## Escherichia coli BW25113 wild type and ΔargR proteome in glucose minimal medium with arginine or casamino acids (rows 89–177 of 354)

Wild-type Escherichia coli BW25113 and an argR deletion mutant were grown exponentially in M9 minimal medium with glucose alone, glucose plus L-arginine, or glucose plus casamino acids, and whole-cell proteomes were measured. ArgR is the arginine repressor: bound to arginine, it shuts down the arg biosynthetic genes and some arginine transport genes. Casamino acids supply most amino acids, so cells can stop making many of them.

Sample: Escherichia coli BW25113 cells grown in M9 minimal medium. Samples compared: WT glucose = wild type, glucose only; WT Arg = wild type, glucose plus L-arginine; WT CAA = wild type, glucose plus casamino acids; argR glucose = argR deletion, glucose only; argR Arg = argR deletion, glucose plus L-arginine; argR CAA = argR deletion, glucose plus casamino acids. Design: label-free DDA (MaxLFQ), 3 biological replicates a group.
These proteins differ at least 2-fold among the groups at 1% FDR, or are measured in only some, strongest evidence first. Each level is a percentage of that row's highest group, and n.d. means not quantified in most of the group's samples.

ilvA (L-threonine dehydratase biosynthetic IlvA): WT glucose = 82, WT Arg = 100, WT CAA = 16, argR glucose = 50, argR Arg = 72, argR CAA = 16; sbp (Sulfate-binding protein): WT glucose = 85, WT Arg = 100, WT CAA = 21, argR glucose = 52, argR Arg = 35, argR CAA = n.d.; dps (DNA protection during starvation protein): WT glucose = 48, WT Arg = 84, WT CAA = 100, argR glucose = 26, argR Arg = 32, argR CAA = 47; yghU (Disulfide-bond oxidoreductase YghU): WT glucose = 76, WT Arg = 64, WT CAA = 23, argR glucose = 93, argR Arg = 100, argR CAA = 37; trpB (Tryptophan synthase beta chain): WT glucose = 33, WT Arg = 34, WT CAA = 100, argR glucose = 32, argR Arg = 30, argR CAA = 84; yjbJ (UPF0337 protein YjbJ): WT glucose = 20, WT Arg = 17, WT CAA = 50, argR glucose = 25, argR Arg = 21, argR CAA = 100; tyrA (T-protein): WT glucose = 93, WT Arg = 100, WT CAA = 21, argR glucose = 63, argR Arg = 57, argR CAA = 18; curA (NADPH-dependent curcumin reductase): WT glucose = 58, WT Arg = 49, WT CAA = 16, argR glucose = 98, argR Arg = 100, argR CAA = 39; gcvP (Glycine dehydrogenase (decarboxylating)): WT glucose = 30, WT Arg = 31, WT CAA = 100, argR glucose = 24, argR Arg = 24, argR CAA = 82; sstT (Serine/threonine transporter SstT): WT glucose = 75, WT Arg = 100, WT CAA = 19, argR glucose = 78, argR Arg = 83, argR CAA = 16; lysU (Lysine--tRNA ligase, heat inducible): WT glucose = 26, WT Arg = 33, WT CAA = 100, argR glucose = 28, argR Arg = 24, argR CAA = 95; dppA (Dipeptide-binding protein): WT glucose = 88, WT Arg = 99, WT CAA = 27, argR glucose = 100, argR Arg = 94, argR CAA = 43; cysP (Thiosulfate-binding protein): WT glucose = 89, WT Arg = 80, WT CAA = 34, argR glucose = 100, argR Arg = 92, argR CAA = 13; cysD (Sulfate adenylyltransferase subunit 2): WT glucose = 85, WT Arg = 100, WT CAA = 42, argR glucose = 66, argR Arg = 67, argR CAA = 5; lrp (Leucine-responsive regulatory protein): WT glucose = 94, WT Arg = 93, WT CAA = 30, argR glucose = 98, argR Arg = 100, argR CAA = 40; pntA (NAD(P) transhydrogenase subunit alpha): WT glucose = 100, WT Arg = 99, WT CAA = 22, argR glucose = 72, argR Arg = 76, argR CAA = 22; trpA (Tryptophan synthase alpha chain): WT glucose = 32, WT Arg = 34, WT CAA = 100, argR glucose = 33, argR Arg = 32, argR CAA = 94; acs (Acetyl-coenzyme A synthetase): WT glucose = 100, WT Arg = 76, WT CAA = 22, argR glucose = 68, argR Arg = 73, argR CAA = 33; serC (Phosphoserine aminotransferase): WT glucose = 97, WT Arg = 98, WT CAA = 35, argR glucose = 99, argR Arg = 100, argR CAA = 40; cysN (Sulfate adenylyltransferase subunit 1): WT glucose = 94, WT Arg = 100, WT CAA = 41, argR glucose = 74, argR Arg = 76, argR CAA = 7; metK (S-adenosylmethionine synthase): WT glucose = 88, WT Arg = 94, WT CAA = 40, argR glucose = 100, argR Arg = 98, argR CAA = 34; sufS (Cysteine desulfurase): WT glucose = 72, WT Arg = 58, WT CAA = 27, argR glucose = 100, argR Arg = 91, argR CAA = 37; gadC (Glutamate/gamma-aminobutyrate antiporter): WT glucose = n.d., WT Arg = n.d., WT CAA = 25, argR glucose = 11, argR Arg = 22, argR CAA = 100; yniA (Probable ketoamine kinase YniA): WT glucose = 76, WT Arg = 72, WT CAA = 24, argR glucose = 100, argR Arg = 96, argR CAA = 42; oppA (Periplasmic oligopeptide-binding protein OppA): WT glucose = 30, WT Arg = 37, WT CAA = 75, argR glucose = 32, argR Arg = 34, argR CAA = 100; ynhG (Probable L,D-transpeptidase YnhG): WT glucose = 62, WT Arg = 54, WT CAA = 21, argR glucose = 96, argR Arg = 100, argR CAA = 38.
metI (D-methionine transport system permease protein MetI): WT glucose = 80, WT Arg = 100, WT CAA = 17, argR glucose = 94, argR Arg = 99, argR CAA = n.d.; aroH (Phospho-2-dehydro-3-deoxyheptonate aldolase, Trp-sensitive): WT glucose = 37, WT Arg = 39, WT CAA = 100, argR glucose = 36, argR Arg = 32, argR CAA = 78; cusF (Cation efflux system protein CusF): WT glucose = 100, WT Arg = 40, WT CAA = n.d., argR glucose = 61, argR Arg = 16, argR CAA = n.d.; asd (Aspartate-semialdehyde dehydrogenase): WT glucose = 100, WT Arg = 96, WT CAA = 32, argR glucose = 83, argR Arg = 74, argR CAA = 32; mqo (Malate:quinone oxidoreductase): WT glucose = 42, WT Arg = 37, WT CAA = 100, argR glucose = 25, argR Arg = 24, argR CAA = 81; yciF (Protein YciF): WT glucose = 33, WT Arg = 17, WT CAA = 34, argR glucose = 95, argR Arg = 100, argR CAA = 69; nadA (Quinolinate synthase): WT glucose = 43, WT Arg = 40, WT CAA = 77, argR glucose = 31, argR Arg = 35, argR CAA = 100; cusA (Cation efflux system protein CusA): WT glucose = 100, WT Arg = 49, WT CAA = n.d., argR glucose = 45, argR Arg = 11, argR CAA = n.d.; cusR (Transcriptional regulatory protein CusR): WT glucose = 100, WT Arg = 100, WT CAA = 18, argR glucose = 74, argR Arg = 36, argR CAA = 25; yceI (Protein YceI): WT glucose = 85, WT Arg = 52, WT CAA = 29, argR glucose = 100, argR Arg = 73, argR CAA = 34; tyrB (Aromatic-amino-acid aminotransferase): WT glucose = 100, WT Arg = 89, WT CAA = 39, argR glucose = 91, argR Arg = 91, argR CAA = 36; cusB (Cation efflux system protein CusB): WT glucose = 100, WT Arg = 48, WT CAA = n.d., argR glucose = 54, argR Arg = 13, argR CAA = n.d.; ysgA (Putative carboxymethylenebutenolidase): WT glucose = 90, WT Arg = 74, WT CAA = 30, argR glucose = 100, argR Arg = 94, argR CAA = 52; dcyD (D-cysteine desulfhydrase): WT glucose = 91, WT Arg = 98, WT CAA = 35, argR glucose = 98, argR Arg = 100, argR CAA = 41; mglB (D-galactose/methyl-galactoside binding periplasmic protein MglB): WT glucose = 100, WT Arg = 69, WT CAA = 28, argR glucose = 71, argR Arg = 69, argR CAA = 30; trpC (Tryptophan biosynthesis protein TrpCF): WT glucose = 37, WT Arg = 37, WT CAA = 92, argR glucose = 37, argR Arg = 39, argR CAA = 100; tcyJ (L-cystine-binding protein TcyJ): WT glucose = 88, WT Arg = 93, WT CAA = 32, argR glucose = 97, argR Arg = 100, argR CAA = 32; ackA (Acetate kinase): WT glucose = 44, WT Arg = 42, WT CAA = 100, argR glucose = 41, argR Arg = 35, argR CAA = 89; fhuE (Hydroxamate siderophore receptor FhuE): WT glucose = 41, WT Arg = 25, WT CAA = 13, argR glucose = 66, argR Arg = 100, argR CAA = 18; cysH (Phosphoadenosine 5'-phosphosulfate reductase): WT glucose = 81, WT Arg = 100, WT CAA = 39, argR glucose = 76, argR Arg = 74, argR CAA = 16; tsr (Methyl-accepting chemotaxis protein I): WT glucose = n.d., WT Arg = n.d., WT CAA = n.d., argR glucose = 6, argR Arg = 18, argR CAA = 100; aldA (Lactaldehyde dehydrogenase): WT glucose = 100, WT Arg = 82, WT CAA = 29, argR glucose = 62, argR Arg = 54, argR CAA = 30; yqhD (NADPH-dependent aldehyde reductase YqhD): WT glucose = 100, WT Arg = 45, WT CAA = 18, argR glucose = 59, argR Arg = 45, argR CAA = 21; yfcF (Glutathione S-transferase YfcF): WT glucose = 76, WT Arg = 67, WT CAA = 22, argR glucose = 100, argR Arg = 94, argR CAA = 27; hisI (Histidine biosynthesis bifunctional protein HisIE): WT glucose = 85, WT Arg = 56, WT CAA = 25, argR glucose = 100, argR Arg = 74, argR CAA = 49; talA (Transaldolase A): WT glucose = 58, WT Arg = 44, WT CAA = 28, argR glucose = 90, argR Arg = 100, argR CAA = 50.
cysA (Sulfate/thiosulfate import ATP-binding protein CysA): WT glucose = 94, WT Arg = 100, WT CAA = 49, argR glucose = 83, argR Arg = 92, argR CAA = 10; gltB (Glutamate synthase [NADPH] large chain): WT glucose = 88, WT Arg = 78, WT CAA = 24, argR glucose = 89, argR Arg = 100, argR CAA = 46; gntT (High-affinity gluconate transporter): WT glucose = 21, WT Arg = 100, WT CAA = 32, argR glucose = 36, argR Arg = 48, argR CAA = 23; gltA (Citrate synthase): WT glucose = 100, WT Arg = 83, WT CAA = 31, argR glucose = 84, argR Arg = 74, argR CAA = 35; sodC (Superoxide dismutase [Cu-Zn]): WT glucose = 62, WT Arg = 47, WT CAA = 22, argR glucose = 100, argR Arg = 89, argR CAA = 38; ftnA (Bacterial non-heme ferritin): WT glucose = 73, WT Arg = 55, WT CAA = 23, argR glucose = 100, argR Arg = 100, argR CAA = 30; qorA (Quinone oxidoreductase 1): WT glucose = 68, WT Arg = 64, WT CAA = 35, argR glucose = 94, argR Arg = 100, argR CAA = 46; yqjG (Glutathionyl-hydroquinone reductase YqjG): WT glucose = 63, WT Arg = 56, WT CAA = 26, argR glucose = 93, argR Arg = 100, argR CAA = 46; uspE (Universal stress protein E): WT glucose = 89, WT Arg = 86, WT CAA = 38, argR glucose = 100, argR Arg = 99, argR CAA = 59; gstA (Glutathione S-transferase GstA): WT glucose = 73, WT Arg = 64, WT CAA = 35, argR glucose = 100, argR Arg = 99, argR CAA = 51; yahO (Uncharacterized protein YahO): WT glucose = 66, WT Arg = 54, WT CAA = 23, argR glucose = 100, argR Arg = 85, argR CAA = 44; cysC (Adenylyl-sulfate kinase): WT glucose = 95, WT Arg = 100, WT CAA = 32, argR glucose = 74, argR Arg = 69, argR CAA = n.d.; metAS (Homoserine O-succinyltransferase): WT glucose = 60, WT Arg = 46, WT CAA = n.d., argR glucose = 100, argR Arg = 92, argR CAA = n.d.; yahK (Aldehyde reductase YahK): WT glucose = 88, WT Arg = 74, WT CAA = 34, argR glucose = 98, argR Arg = 100, argR CAA = 54; moaE (Molybdopterin synthase catalytic subunit): WT glucose = 67, WT Arg = 50, WT CAA = 32, argR glucose = 100, argR Arg = 96, argR CAA = 50; pyrG (CTP synthase): WT glucose = 48, WT Arg = 54, WT CAA = 100, argR glucose = 40, argR Arg = 39, argR CAA = 79; trpE (Anthranilate synthase component 1): WT glucose = 37, WT Arg = 40, WT CAA = 100, argR glucose = 37, argR Arg = 40, argR CAA = 96; trpGD (Bifunctional protein TrpGD): WT glucose = 36, WT Arg = 39, WT CAA = 100, argR glucose = 38, argR Arg = 36, argR CAA = 95; fbaB (Fructose-bisphosphate aldolase class 1): WT glucose = 56, WT Arg = 56, WT CAA = 27, argR glucose = 84, argR Arg = 100, argR CAA = 54; erfK (Probable L,D-transpeptidase ErfK/SrfK): WT glucose = 62, WT Arg = 50, WT CAA = 30, argR glucose = 80, argR Arg = 100, argR CAA = 55; cysM (Cysteine synthase B): WT glucose = 92, WT Arg = 98, WT CAA = 58, argR glucose = 98, argR Arg = 100, argR CAA = 24; patA (Putrescine aminotransferase): WT glucose = 65, WT Arg = 68, WT CAA = 25, argR glucose = 77, argR Arg = 100, argR CAA = 64; tcyN (L-cystine transport system ATP-binding protein TcyN): WT glucose = 87, WT Arg = 100, WT CAA = 31, argR glucose = 85, argR Arg = 75, argR CAA = 29; tktB (Transketolase 2): WT glucose = 62, WT Arg = 62, WT CAA = 31, argR glucose = 88, argR Arg = 100, argR CAA = 64; msrA (Peptide methionine sulfoxide reductase MsrA): WT glucose = 83, WT Arg = 75, WT CAA = 40, argR glucose = 100, argR Arg = 85, argR CAA = 46; dapB (4-hydroxy-tetrahydrodipicolinate reductase): WT glucose = 96, WT Arg = 90, WT CAA = 45, argR glucose = 100, argR Arg = 89, argR CAA = 58.
DNQ45_12795 (Alcohol dehydrogenase YqhD): WT glucose = 100, WT Arg = 58, WT CAA = 24, argR glucose = 69, argR Arg = 57, argR CAA = 26; gcvH (Glycine cleavage system H protein): WT glucose = 37, WT Arg = 27, WT CAA = 100, argR glucose = 36, argR Arg = 19, argR CAA = 72; wrbA (NAD(P)H dehydrogenase (quinone)): WT glucose = 60, WT Arg = 54, WT CAA = 35, argR glucose = 85, argR Arg = 100, argR CAA = 61; azoR (FMN-dependent NADH:quinone oxidoreductase): WT glucose = 92, WT Arg = 91, WT CAA = 39, argR glucose = 87, argR Arg = 100, argR CAA = 45; yeaG (Serine/threonine kinase YeaG): WT glucose = 80, WT Arg = 83, WT CAA = 31, argR glucose = 100, argR Arg = 95, argR CAA = 54; hmp (Flavohemoprotein): WT glucose = 62, WT Arg = 50, WT CAA = 25, argR glucose = 100, argR Arg = 82, argR CAA = 22; pliG (Inhibitor of g-type lysozyme): WT glucose = 83, WT Arg = 53, WT CAA = 27, argR glucose = 100, argR Arg = 85, argR CAA = 37; gltI (Glutamate/aspartate import solute-binding protein): WT glucose = 100, WT Arg = 91, WT CAA = 40, argR glucose = 92, argR Arg = 89, argR CAA = 46; purD (Phosphoribosylamine--glycine ligase): WT glucose = 46, WT Arg = 49, WT CAA = 100, argR glucose = 40, argR Arg = 39, argR CAA = 60; aroA (3-phosphoshikimate 1-carboxyvinyltransferase): WT glucose = 94, WT Arg = 96, WT CAA = 43, argR glucose = 100, argR Arg = 97, argR CAA = 46; aspC (Aspartate aminotransferase): WT glucose = 96, WT Arg = 88, WT CAA = 46, argR glucose = 96, argR Arg = 100, argR CAA = 47.